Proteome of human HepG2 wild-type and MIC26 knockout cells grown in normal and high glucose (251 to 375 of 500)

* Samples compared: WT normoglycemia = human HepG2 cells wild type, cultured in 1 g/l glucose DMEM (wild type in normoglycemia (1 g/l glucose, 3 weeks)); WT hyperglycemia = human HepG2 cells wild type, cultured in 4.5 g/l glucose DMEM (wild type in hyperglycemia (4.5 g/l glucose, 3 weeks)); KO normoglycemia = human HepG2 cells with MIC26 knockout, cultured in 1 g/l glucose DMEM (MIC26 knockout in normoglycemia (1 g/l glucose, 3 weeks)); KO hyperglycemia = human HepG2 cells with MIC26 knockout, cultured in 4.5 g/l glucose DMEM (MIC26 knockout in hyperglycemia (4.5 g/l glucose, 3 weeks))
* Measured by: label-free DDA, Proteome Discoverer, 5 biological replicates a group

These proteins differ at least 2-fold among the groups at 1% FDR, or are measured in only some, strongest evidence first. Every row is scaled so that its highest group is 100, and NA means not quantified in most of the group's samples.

* MIA2 – Melanoma inhibitory activity protein 2 — WT normoglycemia = 100, WT hyperglycemia = 47, KO normoglycemia = 46, KO hyperglycemia = 34
* OGDH – 2-oxoglutarate dehydrogenase complex component E1 — WT normoglycemia = 100, WT hyperglycemia = 88, KO normoglycemia = 45, KO hyperglycemia = 56
* PDCD11 – Protein RRP5 homolog — WT normoglycemia = 100, WT hyperglycemia = 51, KO normoglycemia = 33, KO hyperglycemia = 48
* APOA5 – Apolipoprotein A-V — WT normoglycemia = 100, WT hyperglycemia = 46, KO normoglycemia = 24, KO hyperglycemia = 43
* PDIA4 – Protein disulfide-isomerase A4 — WT normoglycemia = 100, WT hyperglycemia = 38, KO normoglycemia = 59, KO hyperglycemia = 42
* NUDT9 – ADP-ribose pyrophosphatase, mitochondrial — WT normoglycemia = 100, WT hyperglycemia = 22, KO normoglycemia = 28, KO hyperglycemia = 38
* BCAM – Basal cell adhesion molecule — WT normoglycemia = 53, WT hyperglycemia = 100, KO normoglycemia = 47, KO hyperglycemia = 82
* JMJD6 – Bifunctional arginine demethylase and lysyl-hydroxylase JMJD6 — WT normoglycemia = 28, WT hyperglycemia = 43, KO normoglycemia = 100, KO hyperglycemia = 82
* CNDP2 – Cytosolic non-specific dipeptidase — WT normoglycemia = 30, WT hyperglycemia = 39, KO normoglycemia = 100, KO hyperglycemia = 47
* KDM1A – Lysine-specific histone demethylase 1A — WT normoglycemia = 27, WT hyperglycemia = 100, KO normoglycemia = 53, KO hyperglycemia = 98
* AP2A2 – AP-2 complex subunit alpha-2 — WT normoglycemia = 23, WT hyperglycemia = 100, KO normoglycemia = 77, KO hyperglycemia = 52
* PSMF1 – Proteasome inhibitor PI31 subunit — WT normoglycemia = 89, WT hyperglycemia = 32, KO normoglycemia = 100, KO hyperglycemia = 51
* TOR1AIP1 – Torsin-1A-interacting protein 1 — WT normoglycemia = 100, WT hyperglycemia = 87, KO normoglycemia = 31, KO hyperglycemia = 74
* LGALS3 – Galectin-3 — WT normoglycemia = 100, WT hyperglycemia = 66, KO normoglycemia = 64, KO hyperglycemia = 39
* NCR3LG1 – Natural cytotoxicity triggering receptor 3 ligand 1 — WT normoglycemia = 100, WT hyperglycemia = 49, KO normoglycemia = 53, KO hyperglycemia = 31
* AAK1 – AP2-associated protein kinase 1 — WT normoglycemia = 100, WT hyperglycemia = 28, KO normoglycemia = 96, KO hyperglycemia = 38
* TOLLIP – Toll-interacting protein — WT normoglycemia = 100, WT hyperglycemia = 26, KO normoglycemia = 46, KO hyperglycemia = 31
* NFAT5 – Nuclear factor of activated T-cells 5 — WT normoglycemia = 100, WT hyperglycemia = 29, KO normoglycemia = 45, KO hyperglycemia = 78
* GLUD1 – Glutamate dehydrogenase 1, mitochondrial — WT normoglycemia = 46, WT hyperglycemia = 100, KO normoglycemia = 56, KO hyperglycemia = 88
* NDUFS5 – NADH dehydrogenase [ubiquinone] iron-sulfur protein 5 — WT normoglycemia = 100, WT hyperglycemia = 64, KO normoglycemia = 37, KO hyperglycemia = 38
* PECR – Peroxisomal trans-2-enoyl-CoA reductase — WT normoglycemia = 100, WT hyperglycemia = 72, KO normoglycemia = 45, KO hyperglycemia = 65
* NELFCD – Negative elongation factor C/D — WT normoglycemia = 29, WT hyperglycemia = 50, KO normoglycemia = 100, KO hyperglycemia = 93
* WDR5 – WD repeat-containing protein 5 — WT normoglycemia = 68, WT hyperglycemia = 100, KO normoglycemia = 32, KO hyperglycemia = 93
* MOGS – Mannosyl-oligosaccharide glucosidase — WT normoglycemia = 69, WT hyperglycemia = 100, KO normoglycemia = 49, KO hyperglycemia = 80
* ADO – 2-aminoethanethiol dioxygenase — WT normoglycemia = 95, WT hyperglycemia = 26, KO normoglycemia = NA, KO hyperglycemia = 100
* DBN1 – Drebrin — WT normoglycemia = 41, WT hyperglycemia = 34, KO normoglycemia = 100, KO hyperglycemia = 65
* UGT2B4 – UDP-glucuronosyltransferase 2B4 — WT normoglycemia = NA, WT hyperglycemia = 23, KO normoglycemia = 33, KO hyperglycemia = 100
* PNP – Purine nucleoside phosphorylase — WT normoglycemia = 79, WT hyperglycemia = 97, KO normoglycemia = 100, KO hyperglycemia = 27
* ASGR1 – Asialoglycoprotein receptor 1 — WT normoglycemia = 61, WT hyperglycemia = 100, KO normoglycemia = 39, KO hyperglycemia = 62
* ACSL1 – Long-chain-fatty-acid--CoA ligase 1 — WT normoglycemia = 63, WT hyperglycemia = 47, KO normoglycemia = 97, KO hyperglycemia = 100
* SELENBP1 – Methanethiol oxidase — WT normoglycemia = 100, WT hyperglycemia = 28, KO normoglycemia = 71, KO hyperglycemia = 38
* CTNNBL1 – Beta-catenin-like protein 1 — WT normoglycemia = 34, WT hyperglycemia = 100, KO normoglycemia = 38, KO hyperglycemia = 99
* CRELD2 – Protein disulfide isomerase CRELD2 — WT normoglycemia = 100, WT hyperglycemia = 46, KO normoglycemia = 97, KO hyperglycemia = 42
* GFPT1 – Glutamine--fructose-6-phosphate aminotransferase [isomerizing] 1 — WT normoglycemia = 38, WT hyperglycemia = 33, KO normoglycemia = 100, KO hyperglycemia = 35
* NASP – Nuclear autoantigenic sperm protein — WT normoglycemia = 43, WT hyperglycemia = 75, KO normoglycemia = 44, KO hyperglycemia = 100
* SLC38A10 – Solute carrier family 38 member 10 — WT normoglycemia = 68, WT hyperglycemia = 25, KO normoglycemia = 100, KO hyperglycemia = 43
* ACSS2 – Acetyl-coenzyme A synthetase, cytoplasmic — WT normoglycemia = 53, WT hyperglycemia = 32, KO normoglycemia = 100, KO hyperglycemia = 51
* FDXR – NADPH:adrenodoxin oxidoreductase, mitochondrial — WT normoglycemia = 100, WT hyperglycemia = 43, KO normoglycemia = 38, KO hyperglycemia = 48
* SERPINB9 – Serpin B9 — WT normoglycemia = NA, WT hyperglycemia = 24, KO normoglycemia = 100, KO hyperglycemia = 52
* GLDC – Glycine dehydrogenase (decarboxylating), mitochondrial — WT normoglycemia = 36, WT hyperglycemia = 53, KO normoglycemia = 52, KO hyperglycemia = 100
* MTA1 – Metastasis-associated protein MTA1 — WT normoglycemia = 34, WT hyperglycemia = 100, KO normoglycemia = 38, KO hyperglycemia = 78
* ALDH16A1 – Aldehyde dehydrogenase family 16 member A1 — WT normoglycemia = 100, WT hyperglycemia = 49, KO normoglycemia = 86, KO hyperglycemia = 39
* IDH1 – Isocitrate dehydrogenase [NADP] cytoplasmic — WT normoglycemia = 25, WT hyperglycemia = 42, KO normoglycemia = 100, KO hyperglycemia = 35
* AIMP2 – Aminoacyl tRNA synthase complex-interacting multifunctional protein 2 — WT normoglycemia = 31, WT hyperglycemia = 90, KO normoglycemia = 91, KO hyperglycemia = 100
* CHD4 – Chromodomain-helicase-DNA-binding protein 4 — WT normoglycemia = 52, WT hyperglycemia = 100, KO normoglycemia = 43, KO hyperglycemia = 70
* CAP1 – Adenylyl cyclase-associated protein 1 — WT normoglycemia = 100, WT hyperglycemia = 52, KO normoglycemia = 77, KO hyperglycemia = 44
* HSPG2 – Basement membrane-specific heparan sulfate proteoglycan core protein — WT normoglycemia = 32, WT hyperglycemia = 100, KO normoglycemia = 28, KO hyperglycemia = 97
* FNDC3B – Fibronectin type III domain-containing protein 3B — WT normoglycemia = 26, WT hyperglycemia = 100, KO normoglycemia = 72, KO hyperglycemia = 62
* SERPINF1 – Pigment epithelium-derived factor — WT normoglycemia = 65, WT hyperglycemia = 26, KO normoglycemia = 100, KO hyperglycemia = 89
* NDUFB10 – NADH dehydrogenase [ubiquinone] 1 beta subcomplex subunit 10 — WT normoglycemia = 77, WT hyperglycemia = 100, KO normoglycemia = 38, KO hyperglycemia = 73
* NPTN – Neuroplastin — WT normoglycemia = 100, WT hyperglycemia = 96, KO normoglycemia = 40, KO hyperglycemia = 100
* ELP1 – Elongator complex protein 1 — WT normoglycemia = 33, WT hyperglycemia = 44, KO normoglycemia = 100, KO hyperglycemia = 28
* PCNA – Proliferating cell nuclear antigen — WT normoglycemia = 41, WT hyperglycemia = 59, KO normoglycemia = 50, KO hyperglycemia = 100
* MPDU1 – Mannose-P-dolichol utilization defect 1 protein — WT normoglycemia = 100, WT hyperglycemia = 35, KO normoglycemia = 27, KO hyperglycemia = 37
* XPNPEP1 – Xaa-Pro aminopeptidase 1 — WT normoglycemia = 100, WT hyperglycemia = 29, KO normoglycemia = 82, KO hyperglycemia = 36
* PPIE – Peptidyl-prolyl cis-trans isomerase E — WT normoglycemia = 91, WT hyperglycemia = 72, KO normoglycemia = 26, KO hyperglycemia = 100
* LASP1 – LIM and SH3 domain protein 1 — WT normoglycemia = 100, WT hyperglycemia = 39, KO normoglycemia = 69, KO hyperglycemia = 44
* GMPPA – Mannose-1-phosphate guanylyltransferase regulatory subunit alpha — WT normoglycemia = 61, WT hyperglycemia = 46, KO normoglycemia = 100, KO hyperglycemia = 30
* YLPM1 – YLP motif-containing protein 1 — WT normoglycemia = 100, WT hyperglycemia = 76, KO normoglycemia = 37, KO hyperglycemia = 72
* SLC39A4 – Zinc transporter ZIP4 — WT normoglycemia = 100, WT hyperglycemia = 28, KO normoglycemia = 88, KO hyperglycemia = 67
* RBBP7 – Histone-binding protein RBBP7 — WT normoglycemia = 34, WT hyperglycemia = 75, KO normoglycemia = 71, KO hyperglycemia = 100
* GRSF1 – G-rich sequence factor 1 — WT normoglycemia = 42, WT hyperglycemia = 69, KO normoglycemia = 61, KO hyperglycemia = 100
* B2M – Beta-2-microglobulin — WT normoglycemia = 100, WT hyperglycemia = 30, KO normoglycemia = 29, KO hyperglycemia = 42
* DKC1 – H/ACA ribonucleoprotein complex subunit DKC1 — WT normoglycemia = 100, WT hyperglycemia = 39, KO normoglycemia = 37, KO hyperglycemia = 43
* LRPPRC – Leucine-rich PPR motif-containing protein, mitochondrial — WT normoglycemia = 45, WT hyperglycemia = 100, KO normoglycemia = 90, KO hyperglycemia = 93
* AIFM2 – Ferroptosis suppressor protein 1 — WT normoglycemia = 35, WT hyperglycemia = 44, KO normoglycemia = 99, KO hyperglycemia = 100
* TOP2A – DNA topoisomerase 2-alpha — WT normoglycemia = NA, WT hyperglycemia = 54, KO normoglycemia = 31, KO hyperglycemia = 100
* GSTO1 – Glutathione S-transferase omega-1 — WT normoglycemia = 55, WT hyperglycemia = 49, KO normoglycemia = 100, KO hyperglycemia = 33
* ACAD11 – Acyl-CoA dehydrogenase family member 11 — WT normoglycemia = 32, WT hyperglycemia = 46, KO normoglycemia = 100, KO hyperglycemia = 34
* SARS1 – Serine--tRNA ligase, cytoplasmic — WT normoglycemia = 49, WT hyperglycemia = 38, KO normoglycemia = 100, KO hyperglycemia = 56
* POLR2I – DNA-directed RNA polymerase II subunit RPB9 — WT normoglycemia = 34, WT hyperglycemia = 78, KO normoglycemia = 44, KO hyperglycemia = 100
* C4A – Complement C4-A — WT normoglycemia = 85, WT hyperglycemia = 45, KO normoglycemia = 100, KO hyperglycemia = 36
* GUF1 – Translation factor GUF1, mitochondrial — WT normoglycemia = 100, WT hyperglycemia = 46, KO normoglycemia = 29, KO hyperglycemia = 34
* GGT1 – Glutathione hydrolase 1 proenzyme — WT normoglycemia = 67, WT hyperglycemia = 60, KO normoglycemia = 31, KO hyperglycemia = 100
* LMNB2 – Lamin-B2 — WT normoglycemia = 50, WT hyperglycemia = 100, KO normoglycemia = 46, KO hyperglycemia = 64
* PSMD11 – 26S proteasome non-ATPase regulatory subunit 11 — WT normoglycemia = 70, WT hyperglycemia = 44, KO normoglycemia = 100, KO hyperglycemia = 72
* DNAJB11 – DnaJ homolog subfamily B member 11 — WT normoglycemia = 95, WT hyperglycemia = 69, KO normoglycemia = 100, KO hyperglycemia = 49
* GNPNAT1 – Glucosamine 6-phosphate N-acetyltransferase — WT normoglycemia = 84, WT hyperglycemia = 49, KO normoglycemia = 100, KO hyperglycemia = 28
* SULT2A1 – Sulfotransferase 2A1 — WT normoglycemia = 43, WT hyperglycemia = 35, KO normoglycemia = 100, KO hyperglycemia = 39
* P4HA1 – Prolyl 4-hydroxylase subunit alpha-1 — WT normoglycemia = 64, WT hyperglycemia = 100, KO normoglycemia = 47, KO hyperglycemia = 71
* EMG1 – Ribosomal RNA small subunit methyltransferase NEP1 — WT normoglycemia = 100, WT hyperglycemia = 54, KO normoglycemia = 35, KO hyperglycemia = 36
* HS1BP3 – HCLS1-binding protein 3 — WT normoglycemia = 100, WT hyperglycemia = 30, KO normoglycemia = 57, KO hyperglycemia = 43
* HDAC1 – Histone deacetylase 1 — WT normoglycemia = 49, WT hyperglycemia = 100, KO normoglycemia = 60, KO hyperglycemia = 94
* HYOU1 – Hypoxia up-regulated protein 1 — WT normoglycemia = 61, WT hyperglycemia = 61, KO normoglycemia = 100, KO hyperglycemia = 40
* ABCB8 – Mitochondrial potassium channel ATP-binding subunit — WT normoglycemia = 100, WT hyperglycemia = 69, KO normoglycemia = 35, KO hyperglycemia = 69
* ATL2 – Atlastin-2 — WT normoglycemia = 100, WT hyperglycemia = 77, KO normoglycemia = 42, KO hyperglycemia = 78
* ABCF1 – ATP-binding cassette sub-family F member 1 — WT normoglycemia = 100, WT hyperglycemia = 37, KO normoglycemia = 76, KO hyperglycemia = 49
* RIF1 – Telomere-associated protein RIF1 — WT normoglycemia = 73, WT hyperglycemia = 100, KO normoglycemia = 32, KO hyperglycemia = 99
* HACL1 – 2-hydroxyacyl-CoA lyase 1 — WT normoglycemia = 100, WT hyperglycemia = 95, KO normoglycemia = 30, KO hyperglycemia = 36
* LSR – Lipolysis-stimulated lipoprotein receptor — WT normoglycemia = 100, WT hyperglycemia = 50, KO normoglycemia = 35, KO hyperglycemia = 51
* AKR1C2 – Aldo-keto reductase family 1 member C2 — WT normoglycemia = 38, WT hyperglycemia = 46, KO normoglycemia = 100, KO hyperglycemia = 59
* SNU13 – NHP2-like protein 1 — WT normoglycemia = 100, WT hyperglycemia = 98, KO normoglycemia = 43, KO hyperglycemia = 71
* NME2 – Nucleoside diphosphate kinase B — WT normoglycemia = 68, WT hyperglycemia = 62, KO normoglycemia = 100, KO hyperglycemia = 40
* AGT – Angiotensinogen — WT normoglycemia = 100, WT hyperglycemia = 40, KO normoglycemia = 56, KO hyperglycemia = 42
* RPL27 – Large ribosomal subunit protein eL27 — WT normoglycemia = 33, WT hyperglycemia = 100, KO normoglycemia = 94, KO hyperglycemia = 58
* BTN2A1 – Butyrophilin subfamily 2 member A1 — WT normoglycemia = 100, WT hyperglycemia = 71, KO normoglycemia = 31, KO hyperglycemia = 66
* FERMT2 – Fermitin family homolog 2 — WT normoglycemia = 44, WT hyperglycemia = 38, KO normoglycemia = 100, KO hyperglycemia = 52
* USP5 – Ubiquitin carboxyl-terminal hydrolase 5 — WT normoglycemia = 100, WT hyperglycemia = 53, KO normoglycemia = 36, KO hyperglycemia = 44
* RDH13 – Retinol dehydrogenase 13 — WT normoglycemia = 86, WT hyperglycemia = 100, KO normoglycemia = 40, KO hyperglycemia = 73
* EMC7 – Endoplasmic reticulum membrane protein complex subunit 7 — WT normoglycemia = 100, WT hyperglycemia = 91, KO normoglycemia = 32, KO hyperglycemia = 65
* NDUFB8 – NADH dehydrogenase [ubiquinone] 1 beta subcomplex subunit 8, mitochondrial — WT normoglycemia = 86, WT hyperglycemia = 100, KO normoglycemia = 39, KO hyperglycemia = 80
* TWF1 – Twinfilin-1 — WT normoglycemia = 32, WT hyperglycemia = 38, KO normoglycemia = 100, KO hyperglycemia = 46
* RDX – Radixin — WT normoglycemia = 42, WT hyperglycemia = 62, KO normoglycemia = 100, KO hyperglycemia = 81
* HACD2 – Very-long-chain (3R)-3-hydroxyacyl-CoA dehydratase 2 — WT normoglycemia = 100, WT hyperglycemia = 49, KO normoglycemia = 36, KO hyperglycemia = 46
* NUTF2 – Nuclear transport factor 2 — WT normoglycemia = 100, WT hyperglycemia = 34, KO normoglycemia = 55, KO hyperglycemia = 57
* AMT – Aminomethyltransferase, mitochondrial — WT normoglycemia = 100, WT hyperglycemia = 77, KO normoglycemia = 36, KO hyperglycemia = 60
* PITPNB – Phosphatidylinositol transfer protein beta isoform — WT normoglycemia = 83, WT hyperglycemia = 36, KO normoglycemia = 100, KO hyperglycemia = 91
* SURF6 – Surfeit locus protein 6 — WT normoglycemia = 100, WT hyperglycemia = 57, KO normoglycemia = 36, KO hyperglycemia = 84
* STIM1 – Stromal interaction molecule 1 — WT normoglycemia = 100, WT hyperglycemia = 48, KO normoglycemia = 52, KO hyperglycemia = 46
* DSP – Desmoplakin — WT normoglycemia = 46, WT hyperglycemia = 77, KO normoglycemia = 72, KO hyperglycemia = 100
* HMOX2 – Heme oxygenase 2 — WT normoglycemia = 74, WT hyperglycemia = 100, KO normoglycemia = 46, KO hyperglycemia = 100
* ANXA4 – Annexin A4 — WT normoglycemia = 64, WT hyperglycemia = 50, KO normoglycemia = 100, KO hyperglycemia = 75
* UBIAD1 – UbiA prenyltransferase domain-containing protein 1 — WT normoglycemia = 100, WT hyperglycemia = 65, KO normoglycemia = 36, KO hyperglycemia = 42
* WDR77 – Methylosome protein WDR77 — WT normoglycemia = 100, WT hyperglycemia = 84, KO normoglycemia = 84, KO hyperglycemia = 42
* ZMPSTE24 – CAAX prenyl protease 1 homolog — WT normoglycemia = 37, WT hyperglycemia = 100, KO normoglycemia = 59, KO hyperglycemia = 55
* RFC2 – Replication factor C subunit 2 — WT normoglycemia = 32, WT hyperglycemia = 100, KO normoglycemia = 76, KO hyperglycemia = 81
* BDH1 – D-beta-hydroxybutyrate dehydrogenase, mitochondrial — WT normoglycemia = 100, WT hyperglycemia = 86, KO normoglycemia = 62, KO hyperglycemia = 35
* XPNPEP3 – Xaa-Pro aminopeptidase 3 — WT normoglycemia = 57, WT hyperglycemia = 35, KO normoglycemia = 55, KO hyperglycemia = 100
* PDIA6 – Protein disulfide-isomerase A6 — WT normoglycemia = 100, WT hyperglycemia = 40, KO normoglycemia = 50, KO hyperglycemia = 49
* PHB1 – Prohibitin 1 — WT normoglycemia = 100, WT hyperglycemia = 66, KO normoglycemia = 36, KO hyperglycemia = 60
* NINJ1 – Ninjurin-1 — WT normoglycemia = 100, WT hyperglycemia = 50, KO normoglycemia = 47, KO hyperglycemia = 37
* CTPS1 – CTP synthase 1 — WT normoglycemia = 38, WT hyperglycemia = 37, KO normoglycemia = 100, KO hyperglycemia = 45
* SULT1A4 – Sulfotransferase 1A4 — WT normoglycemia = 40, WT hyperglycemia = 47, KO normoglycemia = 100, KO hyperglycemia = 34
* NOP2 – 28S rRNA (cytosine(4447)-C(5))-methyltransferase — WT normoglycemia = 54, WT hyperglycemia = 100, KO normoglycemia = 56, KO hyperglycemia = 34
* ATP5PO – ATP synthase peripheral stalk subunit OSCP, mitochondrial — WT normoglycemia = 100, WT hyperglycemia = 73, KO normoglycemia = 39, KO hyperglycemia = 67